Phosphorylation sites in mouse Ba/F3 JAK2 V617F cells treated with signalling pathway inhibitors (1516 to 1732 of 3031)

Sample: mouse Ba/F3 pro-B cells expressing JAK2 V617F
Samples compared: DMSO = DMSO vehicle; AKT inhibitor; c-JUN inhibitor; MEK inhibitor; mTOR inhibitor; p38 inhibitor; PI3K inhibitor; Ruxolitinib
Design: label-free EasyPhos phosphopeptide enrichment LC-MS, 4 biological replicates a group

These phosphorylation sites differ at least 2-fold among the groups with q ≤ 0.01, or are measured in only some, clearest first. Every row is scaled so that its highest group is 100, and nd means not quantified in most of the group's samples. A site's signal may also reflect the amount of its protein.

symbol,residue,protein_id,name,DMSO,AKT inhibitor,c-JUN inhibitor,MEK inhibitor,mTOR inhibitor,p38 inhibitor,PI3K inhibitor,Ruxolitinib
Ep400,S315,Q8CHI8,E1A-binding protein p400,nd,100,50,51,87,84,41,45
Mdc1,S750,Q5PSV9,Mediator of DNA damage checkpoint protein 1,100,nd,nd,nd,nd,21,nd,nd
Rrp15,S265,Q9CYX7,RRP15-like protein,40,51,62,63,38,57,100,63
Dennd4c,S1096,A6H8H2,DENN domain-containing protein 4C,nd,69,79,32,100,61,83,66
Rtf1,S58,A2AQ19,RNA polymerase-associated protein RTF1 homolog,56,50,23,25,41,39,38,100
Fip1l1,S487,Q9D824,Pre-mRNA 3'-end-processing factor FIP1,28,78,100,59,81,81,74,46
Mbd1,S440,Q9Z2E2,Methyl-CpG-binding domain protein 1,80,69,40,100,66,67,43,50
Polr2m,S268,Q6P6I6,DNA-directed RNA polymerase II subunit GRINL1A,78,79,48,100,46,97,86,75
Septin2,S218,P42208,Septin-2,75,82,100,44,65,75,58,55
Incenp,T215,Q9WU62,Inner centromere protein,100,69,43,59,72,37,66,75
Atad5,S70,Q4QY64,ATPase family AAA domain-containing protein 5,57,45,43,63,nd,30,59,100
Ppfia1,S772,B2RXW8,Ppfia1 protein,72,61,65,88,54,100,69,37
Cdk12,S324,Q14AX6,Cyclin-dependent kinase 12,25,59,56,60,40,32,52,100
Pacs1,S493,Q8K212,Phosphofurin acidic cluster sorting protein 1,80,49,45,79,51,69,100,53
Supv3l1,S725,Q80YD1,"ATP-dependent RNA helicase SUPV3L1, mitochondrial",100,57,94,83,59,73,79,42
Lrrfip1,S348,Q3UZ39,Leucine-rich repeat flightless-interacting protein 1,52,74,69,50,70,62,48,100
Myo9b,S1264,Q9QY06,Unconventional myosin-IXb,35,59,70,70,100,56,74,36
Q8K039,S50,Q8K039,Uncharacterized protein KIAA1143 homolog,73,62,100,39,68,79,67,70
Rmdn3,S83,Q3UJU9,Regulator of microtubule dynamics protein 3,58,100,66,36,63,nd,51,64
Phip,S1783,Q8VDD9,PH-interacting protein,64,36,100,70,85,52,59,46
Iws1,S666,Q8C1D8,Protein IWS1 homolog,79,94,34,83,76,79,88,100
Kat7,S102,Q5SVQ0,Histone acetyltransferase KAT7,55,27,68,69,66,59,100,72
Gys1,S641 and/or S645,Q9Z1E4,"Glycogen [starch] synthase, muscle",54,47,96,45,64,78,72,100
Sp100,T313,O35892,Nuclear autoantigen Sp-100,nd,29,39,nd,37,nd,100,nd
Rps6kc1,S448,Q8BLK9,Ribosomal protein S6 kinase delta-1,nd,25,nd,nd,nd,85,100,nd
Son,S94,Q9QX47,Protein SON,100,70,83,83,53,76,37,66
Larp7,T251,Q05CL8,La-related protein 7,59,63,59,24,nd,41,nd,100
Mgrn1,S428,Q9D074,E3 ubiquitin-protein ligase MGRN1,100,30,nd,81,nd,81,26,92
C2cd2l,S464,Q80X80,Phospholipid transfer protein C2CD2L,42,94,54,85,81,75,100,49
IntS13,S623,Q8QZV7,Integrator complex subunit 13,62,85,60,49,67,60,71,100
Hdac1,S393,O09106,Histone deacetylase 1,58,86,89,53,97,100,44,61
Stambp,S2,Q9CQ26,STAM-binding protein,97,100,nd,24,nd,nd,nd,62
Safb,T224 and/or S227,D3YXK2,Scaffold attachment factor B1,33,nd,nd,34,nd,nd,nd,100
Cir1,S202,Q9DA19,Corepressor interacting with RBPJ 1,67,58,63,64,52,100,39,68
Trim56,S454,Q80VI1,E3 ubiquitin-protein ligase TRIM56,77,63,53,38,52,77,57,100
Rbm15,T668 and/or S670,Q0VBL3,RNA-binding protein 15,69,nd,nd,48,16,90,100,63
Spen,S1022,Q62504,Msx2-interacting protein,37,46,47,51,47,42,100,43
Rrp1b,S405,Q91YK2,Ribosomal RNA processing protein 1 homolog B,53,62,100,80,65,78,63,46
Rreb1,S1659,Q3UH06,Ras-responsive element-binding protein 1,99,78,50,87,64,71,46,100
Srrm1,S616,Q52KI8,Serine/arginine repetitive matrix protein 1,54,49,100,57,65,53,50,57
Psrc1,S248,Q9D0P7,Proline/serine-rich coiled-coil protein 1,63,70,80,100,66,58,47,38
Serbp1,S197,Q9CY58,SERPINE1 mRNA-binding protein 1,81,48,22,64,31,100,60,43
Bin1,S304,O08539,Myc box-dependent-interacting protein 1,77,64,32,32,78,75,100,58
Myo9b,S1101,Q9QY06,Unconventional myosin-IXb,62,100,29,60,76,58,52,85
Cic,S2275,Q924A2,Protein capicua homolog,100,54,nd,nd,nd,nd,42,40
Peg12,S95,Q9WVA7,FRAT3,66,41,100,62,75,55,78,nd
Ptdss2,S16,Q9Z1X2,Phosphatidylserine synthase 2,61,nd,nd,100,nd,27,nd,nd
Dennd1b,S517,Q3U1T9,DENN domain-containing protein 1B,67,93,35,100,60,60,80,54
Samsn1,S346,P57725,SAM domain-containing protein SAMSN-1,nd,77,47,79,58,60,50,100
Ahctf1,T1224,Q8CJF7,Protein ELYS,73,57,25,100,25,83,69,79
Hectd1,S633,Q69ZR2,E3 ubiquitin-protein ligase HECTD1,72,62,100,80,52,28,80,56
Ddx41,S66,Q91VN6,Probable ATP-dependent RNA helicase DDX41,81,53,33,78,66,100,71,63
Plch2,Y319 and/or T324 and/or Y325,A2AP18,"1-phosphatidylinositol 4,5-bisphosphate phosphodiesterase eta-2",nd,37,47,41,39,nd,100,43
Srsf9,S205,Q9D0B0,Serine/arginine-rich splicing factor 9,39,nd,36,63,53,100,nd,74
Tex2,S165,Q6ZPJ0,Testis-expressed protein 2,36,86,34,63,64,60,100,81
Nucks1,S181,Q80XU3,Nuclear ubiquitous casein and cyclin-dependent kinase substrate 1,89,80,48,44,79,78,88,100
Trpm7,S1491,Q923J1,Transient receptor potential cation channel subfamily M member 7,57,nd,62,80,100,28,nd,68
Med12,S699,A2AGH6,Mediator of RNA polymerase II transcription subunit 12,50,83,96,57,83,58,100,nd
Srrm2,S434,Q8BTI8,Serine/arginine repetitive matrix protein 2,58,49,32,93,52,100,80,83
Shkbp1,S646,Q6P7W2,SH3KBP1-binding protein 1,69,63,32,51,64,78,100,67
Dennd4a,S1152,E9Q8V6,DENN domain containing 4A,76,70,47,48,66,47,60,100
Ap3b1,S610,Q9Z1T1,AP-3 complex subunit beta-1,37,54,100,nd,73,50,40,44
Med1,S1194,Q925J9,Mediator of RNA polymerase II transcription subunit 1,75,nd,36,72,44,83,100,62
Fbl,S132,P35550,rRNA 2'-O-methyltransferase fibrillarin,73,92,51,100,67,83,44,51
Slc1a5,S518,P51912,Neutral amino acid transporter B(0),63,59,68,47,81,100,67,39
Akt1s1,S203,Q9D1F4,Proline-rich AKT1 substrate 1,56,44,69,42,100,38,51,nd
Ngdn,S214,Q9DB96,Neuroguidin,100,58,85,73,62,63,57,44
Aff1,S755 and/or S760,O88573,AF4/FMR2 family member 1,52,72,74,100,77,81,67,39
Ncoa4,S565,Q5U4H9,Nuclear receptor coactivator 4,78,100,52,42,42,51,52,71
Mylk,S602,Q6PDN3,"Myosin light chain kinase, smooth muscle",100,28,27,90,34,59,82,63
Vamp4,S92,O70480,Vesicle-associated membrane protein 4,20,100,nd,28,26,19,33,43
Hmga1,S2 and/or S6,P17095,High mobility group protein HMG-I/HMG-Y,100,76,nd,71,nd,47,40,89
Helz,S1317,Q6DFV5,Probable helicase with zinc finger domain,97,nd,nd,100,nd,33,60,nd
Slx4,S922,Q6P1D7,Structure-specific endonuclease subunit SLX4,90,100,42,62,86,75,49,79
Gpatch1,S6 and/or S8,Q9DBM1,G patch domain-containing protein 1,46,91,87,100,97,90,78,nd
Larp7,T335,Q05CL8,La-related protein 7,69,59,100,73,87,66,57,49
Ccdc88b,S1413,Q4QRL3,Coiled-coil domain-containing protein 88B,65,62,98,82,100,60,45,62
Slco3a1,T674,Q8R3L5,Solute carrier organic anion transporter family member 3A1,100,56,63,34,43,83,62,59
Gng12,S7,Q9DAS9,Guanine nucleotide-binding protein G(I)/G(S)/G(O) subunit gamma-12,58,100,69,56,48,69,86,95
Snip1,S33,Q8BIZ6,Smad nuclear-interacting protein 1,55,45,100,45,67,32,39,41
Psma3,S250,O70435,Proteasome subunit alpha type-3,49,41,44,100,52,37,nd,26
Trim28,S756,Q62318,Transcription intermediary factor 1-beta,86,28,32,100,35,79,nd,37
Plekhg3,S1291,Q4VAC9,Pleckstrin homology domain-containing family G member 3,100,52,65,67,70,95,58,44
Daxx,S736 and/or S738,O35613,Death domain-associated protein 6,44,72,75,78,71,71,59,100
Phactr4,S145,Q501J7,Phosphatase and actin regulator 4,72,69,38,29,100,84,53,24
Jpt2,S97,Q6PGH2,Jupiter microtubule associated homolog 2,59,57,94,40,55,100,88,72
Gorab,S82,Q8BRM2,RAB6-interacting golgin,74,58,62,100,58,68,81,41
Klc4,S590,Q9DBS5,Kinesin light chain 4,100,69,55,69,71,67,40,66
Pabir1,S273,Q9DB52,P2R1A-PPP2R2A-interacting phosphatase regulator 1,97,98,53,93,68,100,32,71
Myct1,S90 and/or S93,Q8R411,Myc target protein 1,76,37,65,81,60,68,55,100
Add1,S586,Q9QYC0,Alpha-adducin,35,46,28,100,23,59,46,38
Bud13,S264,Q8R149,BUD13 homolog,87,66,42,55,56,88,66,100
Nrbp1,S14,Q99J45,Nuclear receptor-binding protein,31,34,43,37,31,39,79,100
Dock2,S1704,Q8C3J5,Dedicator of cytokinesis protein 2,100,74,47,94,70,71,92,57
Cenpt,S276,Q3TJM4,Centromere protein T,40,95,nd,45,83,87,100,47
Incenp,T452,Q9WU62,Inner centromere protein,64,100,47,59,75,66,72,95
Dennd4a,S1151,E9Q8V6,DENN domain containing 4A,86,71,59,45,68,47,60,100
Acaca,S79,Q5SWU9,Acetyl-CoA carboxylase 1,48,89,63,67,56,82,95,100
Znf592,S146,Q8BHZ4,Zinc finger protein 592,74,81,54,100,64,77,46,81
Ccdc57,S517,Q6PHN1,Coiled-coil domain-containing protein 57,32,28,97,58,100,23,28,40
Lmna,S390,P48678,Prelamin-A/C,100,36,49,62,50,41,97,98
Mllt10,S686,O54826,Protein AF-10,58,57,42,nd,57,63,59,100
Pold3,S306,Q9EQ28,DNA polymerase delta subunit 3,100,63,70,78,45,59,82,57
Apbb1ip,S537,Q8R5A3,Amyloid beta A4 precursor protein-binding family B member 1-interacting protein,83,67,79,91,79,100,46,57
Ranbp9,S412,P69566,Ran-binding protein 9,73,80,40,57,100,62,38,72
Mdc1,S476,Q5PSV9,Mediator of DNA damage checkpoint protein 1,58,56,70,64,25,51,28,100
Ncapd2,S1300,Q8K2Z4,Condensin complex subunit 1,30,72,100,nd,nd,59,68,38
Synj2,S1336,Q9D2G5,Synaptojanin-2,35,59,100,28,nd,16,19,nd
Mdm2,S183,P23804,E3 ubiquitin-protein ligase Mdm2,80,100,44,nd,31,82,34,68
Klc1,S520 and/or S523,O88447,Kinesin light chain 1,48,100,54,52,82,77,64,68
Tjp2,S267,Q9Z0U1,Tight junction protein 2,43,76,39,57,38,64,100,34
Pgam1,S118,Q9DBJ1,Phosphoglycerate mutase 1,70,55,100,46,68,74,58,65
Fancd2,S1434,Q80V62,Fanconi anemia group D2 protein homolog,77,64,52,80,45,78,100,76
Mphosph9,S549,A6H5Y1,M-phase phosphoprotein 9,39,65,56,nd,54,59,100,65
Cul4b,T140,A2A432,Cullin-4B,65,48,100,77,69,84,63,60
Mdn1,S5012,A2ANY6,Midasin,53,41,73,67,49,53,100,51
Phf8,S768,Q80TJ7,Histone lysine demethylase PHF8,27,81,94,80,100,61,76,86
Kif13b,S1409,E9Q4K7,Kinesin-like protein,46,55,100,nd,87,62,57,44
Prag1,S209,Q571I4,Inactive tyrosine-protein kinase PRAG1,100,49,78,76,82,83,52,57
Srsf7,S262,Q8BL97,Serine/arginine-rich splicing factor 7,72,60,49,83,51,54,100,49
Dcaf5,S533,Q80T85,DDB1- and CUL4-associated factor 5,100,24,32,nd,nd,53,28,52
Ptpn12,S396,P35831,Tyrosine-protein phosphatase non-receptor type 12,36,100,42,30,54,58,48,40
Srrm2,S1774,Q8BTI8,Serine/arginine repetitive matrix protein 2,10,14,nd,20,100,13,nd,72
Rb1,S800,P13405,Retinoblastoma-associated protein,100,74,60,57,64,70,40,73
Casc3,S370,Q8K3W3,Protein CASC3,30,63,37,41,53,45,100,39
Blm,S247,O88700,RecQ-like DNA helicase BLM,44,79,69,59,89,67,56,100
Ppp4r2,S226,Q0VGB7,Serine/threonine-protein phosphatase 4 regulatory subunit 2,54,55,100,45,71,65,69,43
Cdca5,S151,Q9CPY3,Sororin,41,43,53,nd,34,nd,89,100
Irf2bp2,S440,E9Q1P8,Interferon regulatory factor 2-binding protein 2,22,54,88,78,30,100,35,27
Sash3,T318,Q8K352,SAM and SH3 domain-containing protein 3,89,39,38,100,42,59,33,79
Rif1,S1528,Q6PR54,Telomere-associated protein RIF1,55,65,62,42,55,36,73,100
Erbin,S849,Q80TH2,Erbin,36,69,90,84,71,72,100,69
Dync1li1,S516,Q8R1Q8,Cytoplasmic dynein 1 light intermediate chain 1,87,98,88,31,100,80,57,53
Dock2,S1703,Q8C3J5,Dedicator of cytokinesis protein 2,nd,77,65,55,100,84,34,44
Rlf,S521,E9Q532,Rearranged L-myc fusion sequence,100,82,43,91,64,100,24,46
Ksr1,T256,Q61097,Kinase suppressor of Ras 1,94,79,49,39,73,100,60,63
Mark2,S566,Q05512,Serine/threonine-protein kinase MARK2,100,54,64,49,51,65,65,48
Arhgap1,S49,Q5FWK3,Rho GTPase-activating protein 1,55,nd,nd,30,74,26,78,100
Nono,S211 and/or S214,Q99K48,Non-POU domain-containing octamer-binding protein,81,100,57,41,86,73,56,58
Spice1,S766,Q8C804,Spindle and centriole-associated protein 1,100,55,47,47,96,nd,32,nd
Rnf214,S500,Q8BFU3,RING finger protein 214,100,nd,nd,nd,80,30,39,80
Rbl2,S37,Q64700,Retinoblastoma-like protein 2,42,57,100,85,88,54,39,42
Sphk2,S379,Q9JIA7,Sphingosine kinase 2,52,82,47,28,66,42,100,70
Csf2rb,S565,P26955,Cytokine receptor common subunit beta,nd,13,92,100,58,93,36,81
Pias1,S483,O88907,E3 SUMO-protein ligase PIAS1,86,93,66,88,98,100,85,31
Traf1,S63,P39428,TNF receptor-associated factor 1,55,100,66,68,92,72,60,48
Mybbp1a,T1256,Q7TPV4,Myb-binding protein 1A,71,59,29,65,63,59,83,100
Srrm2,S1538,Q8BTI8,Serine/arginine repetitive matrix protein 2,61,69,nd,100,nd,96,44,90
Gm7694,S221,J3QNH8,Predicted gene 7694,49,74,46,100,44,43,42,59
Pds5b,S1162,Q4VA53,Sister chromatid cohesion protein PDS5 homolog B,56,81,85,66,100,58,48,76
Sptbn1,S2127,Q62261,"Spectrin beta chain, non-erythrocytic 1",100,83,87,32,54,58,50,85
Mavs,S152,Q8VCF0,Mitochondrial antiviral-signaling protein,75,76,100,43,74,65,68,62
Sap30bp,S77,Q02614,SAP30-binding protein,nd,72,nd,100,nd,67,40,32
Kmt2e,S1449,Q3UG20,Inactive histone-lysine N-methyltransferase 2E,nd,64,100,36,68,66,78,69
Tsc22d4,S254 and/or S258,Q9EQN3,TSC22 domain family protein 4,100,38,59,55,61,52,34,58
Foxk1,S225,P42128,Forkhead box protein K1,77,53,39,100,42,83,26,53
Map1a,S2212,Q9QYR6,Microtubule-associated protein 1A,100,86,43,40,nd,90,57,41
Mdc1,T300,Q5PSV9,Mediator of DNA damage checkpoint protein 1,43,44,100,62,62,67,67,43
Mprip,S289,P97434,Myosin phosphatase Rho-interacting protein,53,100,nd,38,67,62,71,44
Mllt6,S233,B1AR09,"Myeloid/lymphoid or mixed-lineage leukemia; translocated to, 6",42,63,48,57,nd,44,100,52
Elf4,S633,Q9Z2U4,ETS-related transcription factor Elf-4,100,51,52,38,58,63,29,40
Hirip3,S596 and/or S600,Q8BLH7,HIRA-interacting protein 3,nd,nd,28,nd,nd,nd,100,60
Znhit3,S76,Q9CQK1,Zinc finger HIT domain-containing protein 3,48,51,100,63,67,66,50,73
Gpatch8,S648,A2A6A1,G patch domain-containing protein 8,nd,nd,33,100,30,nd,nd,nd
Rnmt,S100,Q9D0L8,mRNA cap guanine-N(7) methyltransferase,56,46,100,86,76,32,39,39
Mki67,S1587,E9PVX6,Proliferation marker protein Ki-67,70,75,41,55,100,68,86,42
Lbr,S71,Q3U9G9,Delta(14)-sterol reductase LBR,91,84,82,100,73,93,26,62
Eif4g2,T507,Q62448,Eukaryotic translation initiation factor 4 gamma 2,65,68,71,100,74,83,59,46
Lmna,S570,P48678,Prelamin-A/C,34,77,44,82,81,61,31,100
Sugt1,S11,Q9CX34,Protein SGT1 homolog,93,77,nd,100,nd,65,40,nd
Bin2,S439,D3Z6Q9,Bridging integrator 2,61,47,100,97,90,70,59,68
Fas,T211,P25446,Tumor necrosis factor receptor superfamily member 6,46,83,40,52,52,46,nd,100
Ralgapa1,S859,Q6GYP7,Ral GTPase-activating protein subunit alpha-1,69,33,25,94,32,43,50,100
Myo9b,S1113,Q9QY06,Unconventional myosin-IXb,42,100,27,42,43,59,56,52
Rapgef6,S230,Q5NCJ0,Rap guanine nucleotide exchange factor (GEF) 6,41,47,100,51,47,74,66,63
Prr14,S140,Q7TPN9,Proline-rich protein 14,99,74,55,100,27,85,44,59
Ncapd2,S1323,Q8K2Z4,Condensin complex subunit 1,67,37,53,64,85,100,26,33
Thrap3,S669,Q569Z6,Thyroid hormone receptor-associated protein 3,79,32,100,78,77,41,39,62
Phf14,T280 and/or S283,Q9D4H9,PHD finger protein 14,60,52,63,49,64,58,100,54
Araf,S583,P04627,Serine/threonine-protein kinase A-Raf,55,100,62,79,63,62,58,45
Gng12,S10,Q9DAS9,Guanine nucleotide-binding protein G(I)/G(S)/G(O) subunit gamma-12,61,96,65,50,50,68,89,100
Filip1l,S1047,Q6P6L0,Filamin A-interacting protein 1-like,55,59,100,nd,47,nd,87,65
Foxk1,S239,P42128,Forkhead box protein K1,38,72,100,nd,95,61,49,81
Terf2,S367,O35144,Telomeric repeat-binding factor 2,92,100,59,88,75,92,47,71
Srrm2,S220,Q8BTI8,Serine/arginine repetitive matrix protein 2,32,nd,13,36,34,100,35,65
Tle4,S269,Q62441,Transducin-like enhancer protein 4,56,78,60,61,29,53,97,100
Fas,S208,P25446,Tumor necrosis factor receptor superfamily member 6,46,83,40,48,52,46,nd,100
Rbl1,S1036,Q64701,Retinoblastoma-like protein 1,83,81,95,78,100,76,69,38
Thrap3,S55,Q569Z6,Thyroid hormone receptor-associated protein 3,47,70,34,89,39,69,77,100
Dnttip2,S17,Q8R2M2,Deoxynucleotidyltransferase terminal-interacting protein 2,100,33,nd,85,30,74,nd,46
Samhd1,S49,Q60710,Deoxynucleoside triphosphate triphosphohydrolase SAMHD1,73,62,55,66,43,56,nd,100
Pitpnc1,S274,Q8K4R4,Cytoplasmic phosphatidylinositol transfer protein 1,34,62,100,36,53,nd,nd,40
Thrap3,S924,Q569Z6,Thyroid hormone receptor-associated protein 3,37,36,40,42,nd,32,100,45
Hdgf,S132,P51859,Hepatoma-derived growth factor,32,72,27,100,36,60,28,50
Add3,S585,Q9QYB5,Gamma-adducin,69,59,50,76,54,58,49,100
Thoc2,S1219,B1AZI6,THO complex subunit 2,24,85,28,85,nd,100,42,54
Slc35c2,S335,Q8VCX2,Solute carrier family 35 member C2,58,28,47,50,54,61,39,100
Racgap1,S158,Q9WVM1,Rac GTPase-activating protein 1,41,100,57,67,89,57,82,nd
Nucks1,S113,Q80XU3,Nuclear ubiquitous casein and cyclin-dependent kinase substrate 1,45,86,87,79,100,82,61,92
Pcm1,S870,Q9R0L6,Pericentriolar material 1 protein,56,39,55,67,50,39,51,100
Fam193a,S688,Q8CGI1,Protein FAM193A,100,nd,68,nd,nd,nd,nd,36
Helb,S942,Q6NVF4,DNA helicase B,71,76,83,80,94,48,72,100
Rapgef1,S326,Q91ZZ2,CRK SH3-binding GNRP,76,48,27,100,82,81,nd,29
Smarca4,T609,Q3TKT4,SWI/SNF-related matrix-associated actin-dependent regulator of chromatin subfamily A member 4,39,83,83,74,100,63,nd,81
Srek1,S465 and/or T468,Q8BZX4,Splicing regulatory glutamine/lysine-rich protein 1,30,nd,67,100,24,40,45,53
Rrm2,S20,P11157,Ribonucleoside-diphosphate reductase subunit M2,100,63,48,40,61,82,55,90
Bod1l,S2794,E9Q6J5,Biorientation of chromosomes in cell division protein 1-like 1,nd,77,43,82,100,56,85,79
Prrc2b,S418,Q7TPM1,Protein PRRC2B,100,98,nd,91,nd,33,nd,87
Scrib,S1212,Q80U72,Protein scribble homolog,100,68,46,77,45,62,58,83
Zmym4,S1182,A2A791,Zinc finger MYM-type protein 4,58,68,100,69,68,47,80,86
Rasal3,S74,Q8C2K5,RAS protein activator like-3,54,78,90,39,66,nd,100,52
Srrm2,S1866 and/or S1869,Q8BTI8,Serine/arginine repetitive matrix protein 2,56,64,42,90,57,97,100,98
Rbbp8,S588,Q80YR6,DNA endonuclease RBBP8,75,96,100,94,31,87,46,95
Stx4,S15,P70452,Syntaxin-4,47,57,100,43,81,47,54,44
Kidins220,S1385,E9Q9B7,Kinase D-interacting substrate of 220 kDa,76,56,25,100,36,68,90,95
Dhx57,S301,Q6P5D3,Putative ATP-dependent RNA helicase DHX57,93,100,67,26,77,66,nd,44
Kmt2c,S1303,Q8BRH4,Histone-lysine N-methyltransferase 2C,63,67,43,55,56,40,100,70